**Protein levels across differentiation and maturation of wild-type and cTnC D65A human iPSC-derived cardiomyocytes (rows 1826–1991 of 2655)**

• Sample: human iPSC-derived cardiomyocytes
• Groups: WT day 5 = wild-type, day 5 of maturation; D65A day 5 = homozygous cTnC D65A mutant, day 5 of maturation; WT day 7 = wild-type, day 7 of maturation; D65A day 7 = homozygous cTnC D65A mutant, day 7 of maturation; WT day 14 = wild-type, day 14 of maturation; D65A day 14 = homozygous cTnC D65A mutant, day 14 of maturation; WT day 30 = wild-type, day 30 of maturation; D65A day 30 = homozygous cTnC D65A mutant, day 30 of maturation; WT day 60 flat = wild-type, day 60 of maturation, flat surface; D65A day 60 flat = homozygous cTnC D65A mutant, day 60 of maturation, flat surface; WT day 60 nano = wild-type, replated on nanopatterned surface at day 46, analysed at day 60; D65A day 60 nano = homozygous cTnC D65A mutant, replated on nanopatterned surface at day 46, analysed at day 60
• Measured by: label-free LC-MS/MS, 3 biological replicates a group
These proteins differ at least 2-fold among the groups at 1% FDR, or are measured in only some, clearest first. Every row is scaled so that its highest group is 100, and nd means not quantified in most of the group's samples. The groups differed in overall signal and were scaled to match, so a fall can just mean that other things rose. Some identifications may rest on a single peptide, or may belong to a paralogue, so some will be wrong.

gene,protein name,WT day 5,D65A day 5,WT day 7,D65A day 7,WT day 14,D65A day 14,WT day 30,D65A day 30,WT day 60 flat,D65A day 60 flat,WT day 60 nano,D65A day 60 nano
ZNF629,Zinc finger protein 629,48,41,49,36,43,100,31,45,12,50,20,22
SUN1,SUN domain-containing protein 1,16,33,31,46,65,42,39,47,87,100,48,57
USP7,Ubiquitin carboxyl-terminal hydrolase 7,91,68,100,72,66,53,40,39,34,51,35,32
GFM2,"Ribosome-releasing factor 2, mitochondrial",36,17,53,22,50,76,84,93,75,45,100,91
CALHM5,Calcium homeostasis modulator protein 5,nd,nd,nd,10,16,26,100,68,nd,nd,70,nd
S100A11,Protein S100-A11,52,49,100,56,69,34,36,34,17,51,52,35
ATE1,Arginyl-tRNA--protein transferase 1,28,22,25,22,34,39,87,91,100,75,71,75
HEBP1,Heme-binding protein 1,25,61,42,50,92,74,91,74,67,35,100,80
SF1,Splicing factor 1,82,100,27,72,36,33,21,23,14,22,16,26
HNRNPH1,Heterogeneous nuclear ribonucleoprotein H,76,100,80,92,61,68,29,43,28,35,24,28
LGMN,Legumain,29,22,52,35,28,51,65,78,42,71,57,100
GBP1,Guanylate-binding protein 1,nd,nd,nd,nd,nd,17,nd,39,10,100,28,61
EIF4A1,Eukaryotic initiation factor 4A-I,100,51,77,66,51,46,34,36,30,36,41,35
ADNP,Activity-dependent neuroprotector homeobox protein,97,100,53,78,49,35,31,33,22,27,26,32
LSM4,U6 snRNA-associated Sm-like protein LSm4,86,94,100,74,66,45,54,42,50,23,53,23
WASHC4,WASH complex subunit 4,19,14,26,17,25,27,25,100,15,27,21,24
PLXNA1,Plexin-A1,30,47,51,49,29,100,97,55,15,18,52,73
PCBP2,Poly(rC)-binding protein 2,91,63,100,63,42,51,59,41,41,20,43,24
TNPO3,Transportin-3,100,59,78,72,66,67,29,46,16,76,33,31
RPS21,Small ribosomal subunit protein eS21,92,86,100,85,50,37,69,40,60,25,56,40
PTPRK,Receptor-type tyrosine-protein phosphatase kappa,13,10,22,24,25,17,19,100,32,73,18,67
TJAP1,Tight junction-associated protein 1,69,100,69,28,34,26,13,23,28,36,38,24
EXOC3,Exocyst complex component 3,29,26,32,24,27,68,100,89,87,71,65,51
DPP9,Dipeptidyl peptidase 9,12,12,35,14,23,47,34,98,18,59,100,40
RPL14,Large ribosomal subunit protein eL14,96,100,78,72,58,36,53,35,45,28,38,36
GON7,EKC/KEOPS complex subunit GON7,nd,24,nd,6,nd,nd,100,49,66,12,28,100
DHX57,Putative ATP-dependent RNA helicase DHX57,100,95,95,90,33,59,42,23,51,19,32,26
DNPEP,Aspartyl aminopeptidase,21,15,37,42,52,38,67,100,87,55,78,55
MRPS23,"28S ribosomal protein S23, mitochondrial",28,25,39,17,28,45,75,85,59,79,100,92
MAPKBP1,Mitogen-activated protein kinase-binding protein 1,21,17,43,34,44,78,100,75,69,79,55,43
SEC61A1,Protein transport protein Sec61 subunit alpha isoform 1,90,53,63,58,100,80,14,31,24,95,43,19
SPTBN1,"Spectrin beta chain, non-erythrocytic 1",31,27,33,40,55,67,60,77,76,77,60,100
LTV1,Protein LTV1 homolog,82,100,94,15,13,37,24,13,17,nd,nd,nd
ITGA2,Integrin alpha-2,17,32,20,52,92,82,21,57,57,100,29,76
MMAB,Corrinoid adenosyltransferase MMAB,12,14,23,15,14,26,32,36,68,39,43,100
PCYOX1L,Prenylcysteine oxidase 1-like,33,21,26,31,53,77,57,55,74,100,50,61
NRBP1,Nuclear receptor-binding protein,27,23,12,35,30,40,59,46,100,60,39,64
AGK,"Acylglycerol kinase, mitochondrial",37,23,27,27,48,59,72,57,100,95,96,90
SCAF4,SR-related and CTD-associated factor 4,100,94,74,71,52,16,19,20,23,24,32,26
L2HGDH,"L-2-hydroxyglutarate dehydrogenase, mitochondrial",36,27,30,35,57,77,64,48,100,59,70,54
CLCN6,H(+)/Cl(-) exchange transporter 6,21,21,36,nd,36,nd,nd,86,nd,75,nd,100
SBDS,Ribosome maturation protein SBDS,26,40,34,63,52,52,90,74,100,62,93,84
BCAS2,Pre-mRNA-splicing factor SPF27,63,100,62,63,44,48,27,25,17,15,50,15
PLEKHA1,Pleckstrin homology domain-containing family A member 1,21,81,30,19,85,78,80,53,58,71,39,100
FN3K,Fructosamine-3-kinase,24,19,44,24,88,67,84,89,60,50,100,77
MINPP1,Multiple inositol polyphosphate phosphatase 1,66,47,77,66,42,61,59,25,100,83,35,21
ATPAF1,ATP synthase mitochondrial F1 complex assembly factor 1,23,28,19,29,16,33,59,64,32,34,42,100
UBAP2,Ubiquitin-associated protein 2,46,100,42,46,14,13,16,15,nd,nd,15,18
EYA3,Eyes absent homolog,63,58,100,61,47,51,22,43,22,39,25,14
USP11,Ubiquitin carboxyl-terminal hydrolase 11,91,100,100,64,31,45,39,35,20,37,38,31
PROCR,Endothelial protein C receptor,30,38,64,43,36,24,25,19,62,100,38,55
NOC3L,Nucleolar complex protein 3 homolog,85,100,66,69,32,48,20,31,11,34,37,32
KHDC4,KH homology domain-containing protein 4,86,94,100,84,75,38,54,66,13,36,62,23
PDXK,Pyridoxal kinase,32,17,41,38,87,70,79,92,100,66,100,78
ERGIC2,Endoplasmic reticulum-Golgi intermediate compartment protein 2,47,14,61,18,67,73,85,87,75,98,68,100
GLUD1,"Glutamate dehydrogenase 1, mitochondrial",25,35,27,29,78,43,56,42,100,41,63,63
CCDC91,Coiled-coil domain-containing protein 91,22,40,40,49,46,57,89,83,100,74,92,69
DNAJC5,DnaJ homolog subfamily C member 5,nd,57,nd,100,25,13,23,10,nd,nd,41,11
FAHD2B,"Oxaloacetate tautomerase FAHD2B, mitochondrial",35,27,28,32,54,54,87,57,100,67,53,63
NAXE,NAD(P)H-hydrate epimerase,12,100,15,52,43,40,44,47,81,31,41,98
ARL8B,ADP-ribosylation factor-like protein 8B,31,27,26,29,42,44,59,74,71,100,57,44
TTC5,Tetratricopeptide repeat protein 5,70,100,87,58,22,42,24,43,18,20,23,22
TMEM205,Transmembrane protein 205,13,22,13,23,65,65,19,54,48,100,50,57
PBX1,Pre-B-cell leukemia transcription factor 1,47,77,37,59,13,28,16,56,39,100,18,37
PCARE,Photoreceptor cilium actin regulator,nd,nd,nd,nd,18,nd,29,92,76,80,69,100
FBN1,Fibrillin-1,23,12,17,19,19,26,15,34,26,100,33,90
YTHDF3,YTH domain-containing family protein 3,39,100,36,40,29,25,17,17,26,16,32,29
NDUFA12,NADH dehydrogenase [ubiquinone] 1 alpha subcomplex subunit 12,26,31,18,44,51,75,99,47,100,44,73,98
LRRC1,Leucine-rich repeat-containing protein 1,22,21,58,49,100,35,19,71,15,33,63,42
WDR3,WD repeat-containing protein 3,99,45,95,73,100,71,39,45,62,51,66,26
CHN2,Beta chimaerin isoform B2-CHNdel ex7p-13p,30,12,40,nd,18,56,45,63,57,100,66,19
IMPA1,Inositol-1-monophosphatase,29,26,20,22,26,33,91,81,100,46,82,72
SH3PXD2B,SH3 and PX domain-containing protein 2B,39,100,83,31,37,67,14,11,20,20,46,23
RPS6KA3,Non-specific serine/threonine protein kinase,16,18,24,24,100,59,54,33,96,56,44,61
BRIX1,Ribosome biogenesis protein BRX1 homolog,100,100,50,86,47,35,23,17,24,33,15,20
EAPP,E2F-associated phosphoprotein,43,100,23,21,15,16,20,13,nd,nd,nd,16
PRPF40A,Pre-mRNA-processing factor 40 homolog A,47,100,61,82,69,18,14,22,22,21,65,27
RAB21,Ras-related protein Rab-21,24,23,21,27,36,67,77,84,86,80,100,61
RUFY1,RUN and FYVE domain-containing protein 1,51,100,39,63,31,17,34,35,31,27,56,46
MEX3D,RNA-binding protein MEX3D,87,100,59,43,49,nd,nd,nd,nd,nd,nd,15
SMPD1,Sphingomyelin phosphodiesterase,17,18,32,33,17,44,75,80,46,75,97,100
VRK2,Serine/threonine-protein kinase VRK2,60,47,87,nd,88,100,17,14,17,49,45,55
ANXA11,Annexin A11,15,53,16,32,21,23,38,33,100,39,54,64
TSG101,Tumor susceptibility gene 101 protein,34,19,55,40,47,96,77,100,80,94,93,95
RAB43,Ras-related protein Rab-43,81,38,83,50,100,85,22,18,19,36,35,26
SEPHS1,"Selenide, water dikinase 1",100,67,90,52,49,35,41,46,24,22,35,20
MRPL28,Large ribosomal subunit protein bL28m,33,17,28,30,37,47,70,76,56,65,100,67
LRATD2,Protein LRATD2,62,100,49,51,34,15,52,47,19,27,51,42
RPL27A,60S ribosomal protein L27a,99,100,82,46,37,46,65,32,45,17,43,57
DNAAF5,Dynein axonemal assembly factor 5,100,86,82,92,61,51,53,46,37,45,23,17
ARFGAP1,ADP-ribosylation factor GTPase-activating protein 1,100,94,69,58,67,18,35,29,21,53,36,68
RAD51,DNA repair protein RAD51 homolog 1,100,94,60,54,20,15,nd,nd,nd,nd,nd,nd
LOC127814297,RNA-binding protein 27,75,54,100,55,49,33,32,53,18,30,33,21
EPB41L5,Band 4.1-like protein 5,46,100,37,83,88,72,13,35,12,31,20,15
NDRG3,N-myc downstream-regulated gene 3 protein,25,36,27,18,42,40,88,69,100,77,71,64
DUSP9,Dual specificity protein phosphatase 9,6,nd,13,nd,100,7,nd,nd,nd,nd,nd,nd
SPC25,Kinetochore protein Spc25,65,100,41,35,28,30,25,29,11,28,23,28
UCHL3,Ubiquitin carboxyl-terminal hydrolase isozyme L3,18,36,25,29,33,61,76,100,59,61,90,90
NKIRAS1,NF-kappa-B inhibitor-interacting Ras-like protein 1,11,nd,28,12,31,19,100,58,32,59,64,64
RNF20,E3 ubiquitin-protein ligase BRE1A,59,100,36,88,26,36,20,34,33,29,14,28
PSMA5,Proteasome subunit alpha type-5,37,28,56,37,62,54,100,46,56,22,42,32
CPTP,Ceramide-1-phosphate transfer protein,22,15,33,19,32,63,28,57,39,100,57,42
DCTN2,Dynactin subunit 2,33,40,38,27,42,44,100,79,65,55,99,94
KDM6A,Lysine-specific demethylase 6A,64,46,60,58,100,46,44,25,18,29,29,14
MROH1,Maestro heat-like repeat-containing protein family member 1,25,19,28,15,31,72,79,100,38,84,94,70
GTF2F1,General transcription factor IIF subunit 1,81,100,74,75,25,24,25,31,25,16,23,30
MED17,Mediator of RNA polymerase II transcription subunit 17,57,100,79,53,34,42,32,31,72,19,79,nd
HINT3,Adenosine 5'-monophosphoramidase HINT3,23,18,24,40,65,83,40,85,80,98,80,100
RHOBTB3,Rho-related BTB domain-containing protein 3,84,100,69,95,58,57,41,34,27,24,49,28
PTMS,Parathymosin,97,95,100,18,20,42,46,25,29,12,42,54
MRPS2,Small ribosomal subunit protein uS2m,17,21,42,22,36,68,33,100,45,86,98,96
MRPL10,Large ribosomal subunit protein uL10m,34,25,57,36,74,66,62,91,99,91,100,95
SYT1,Synaptotagmin-1,83,70,69,57,100,61,19,22,nd,nd,nd,nd
ELAVL1,ELAV-like protein 1,51,90,28,100,24,17,22,17,34,12,25,25
BAG2,BAG family molecular chaperone regulator 2,26,23,22,21,24,35,76,78,81,55,100,64
RASA2,Ras GTPase-activating protein 2,88,67,100,50,81,98,nd,55,nd,14,19,nd
PKNOX1,Homeobox protein PKNOX1,nd,20,12,21,45,49,52,41,100,39,58,44
SORT1,Sortilin,22,25,40,35,53,70,100,71,70,64,85,91
ARHGEF18,Rho guanine nucleotide exchange factor 18,100,79,64,81,71,60,23,24,27,35,20,39
PLCD1,"1-phosphatidylinositol 4,5-bisphosphate phosphodiesterase delta-1",100,55,77,49,84,51,24,32,27,40,36,18
PTBP3,Polypyrimidine tract-binding protein 3,71,59,100,70,80,53,31,30,19,26,38,37
PUF60,60 kDa poly(U)-binding-splicing factor,52,100,29,59,32,21,24,23,30,26,15,29
BRD9,Bromodomain-containing protein 9,70,67,100,64,53,43,16,69,35,32,28,22
RSU1,Ras suppressor protein 1,26,23,30,35,33,38,73,55,84,76,100,90
ARSD,Arylsulfatase D,14,25,24,26,39,57,97,77,100,69,50,74
CUL7,Cullin-7,15,28,27,55,93,81,49,100,87,100,76,83
EMG1,Ribosomal RNA small subunit methyltransferase NEP1,93,74,100,74,71,95,34,51,33,63,21,16
DNAJC2,DnaJ homolog subfamily C member 2,55,60,52,42,39,12,100,43,89,13,91,58
HACD3,Very-long-chain (3R)-3-hydroxyacyl-CoA dehydratase 3,78,44,100,64,87,41,24,45,18,42,31,23
NSRP1,Coiled-coil domain-containing protein 55,77,100,81,22,nd,14,51,30,33,21,34,40
NHP2,H/ACA ribonucleoprotein complex subunit 2,90,74,100,65,60,56,22,67,32,48,22,15
APOE,Apolipoprotein E,55,12,49,31,72,52,50,54,100,58,50,16
DGUOK,"Deoxyguanosine kinase, mitochondrial",45,40,27,17,27,40,36,39,83,68,72,100
MEIS1,Homeobox protein Meis1,14,100,14,44,14,18,15,28,23,19,21,16
MBD3,"Methyl-CpG binding domain protein 3, isoform CRA_b",87,77,63,100,92,81,24,33,21,36,22,20
CARMIL1,F-actin-uncapping protein LRRC16A,20,26,100,46,63,37,41,37,23,19,33,18
PTPN11,Tyrosine-protein phosphatase non-receptor type 11,45,31,32,38,59,43,100,64,85,81,81,95
PLOD1,"Procollagen-lysine,2-oxoglutarate 5-dioxygenase 1",41,17,47,57,100,78,63,40,56,100,75,51
RECQL,ATP-dependent DNA helicase Q1,87,100,63,84,83,88,17,35,27,65,36,41
PEX19,Peroxisomal biogenesis factor 19,19,17,15,20,17,55,83,100,64,23,63,52
BAG1,BAG family molecular chaperone regulator 1,26,36,46,46,41,40,92,100,38,22,49,30
ABCB8,Mitochondrial potassium channel ATP-binding subunit,26,nd,14,nd,35,78,54,42,76,71,100,96
CDH1,Cadherin-1,98,75,29,71,100,19,nd,nd,nd,nd,nd,nd
CDYL,Chromodomain Y-like protein,48,35,100,40,42,37,24,20,18,21,30,13
IPO4,Importin-4,99,79,100,81,80,70,17,41,42,49,25,25
RSRC1,Serine/Arginine-related protein 53,100,93,99,48,39,31,43,30,29,20,43,36
DSP,Desmoplakin,29,38,43,43,60,49,100,67,78,46,57,48
AHCYL1,S-adenosylhomocysteine hydrolase-like protein 1,80,70,100,73,91,63,20,36,16,35,39,24
PGK1,Phosphoglycerate kinase 1,29,30,30,38,58,60,100,54,86,33,65,46
RPA1,Replication protein A 70 kDa DNA-binding subunit,95,100,59,84,62,44,39,32,42,33,33,26
RPL10A,Large ribosomal subunit protein uL1,50,90,41,100,46,31,22,27,26,22,23,23
DGKH,Diacylglycerol kinase,nd,nd,nd,nd,9,7,37,43,41,37,100,31
CCNA2,Cyclin-A2,100,67,47,39,30,20,30,15,nd,13,nd,15
COG4,Component of oligomeric Golgi complex 4,14,100,29,38,37,19,13,24,34,36,64,28
ARMCX1,Armadillo repeat-containing X-linked protein 1,23,24,21,33,37,47,45,55,78,100,50,71
CRNKL1,Crooked neck-like protein 1,100,76,95,74,48,57,37,46,31,49,27,24
PCBD1,Pterin-4-alpha-carbinolamine dehydratase,14,56,34,46,36,47,58,58,100,75,84,95
CSNK2A2,Casein kinase II subunit alpha',90,100,35,85,56,44,38,26,30,26,18,24
FUS,RNA-binding protein FUS,88,71,100,54,30,25,40,37,31,23,25,21
TES,Testin,17,23,32,35,100,54,62,49,55,56,79,91
RAB31,Ras-related protein Rab-31,48,72,49,100,84,39,32,14,32,13,nd,42
WDR70,WD repeat-containing protein 70,100,87,100,59,45,52,22,38,19,38,29,25
GREM2,Gremlin-2,nd,nd,nd,nd,27,46,23,100,40,39,15,7
NSDHL,"Sterol-4-alpha-carboxylate 3-dehydrogenase, decarboxylating",44,24,63,68,64,75,64,53,65,56,100,78
ACTR1A,Alpha-centractin,30,33,35,39,47,45,100,84,70,51,89,76
TMEM214,Transmembrane protein 214,73,57,100,52,65,49,16,25,16,33,23,26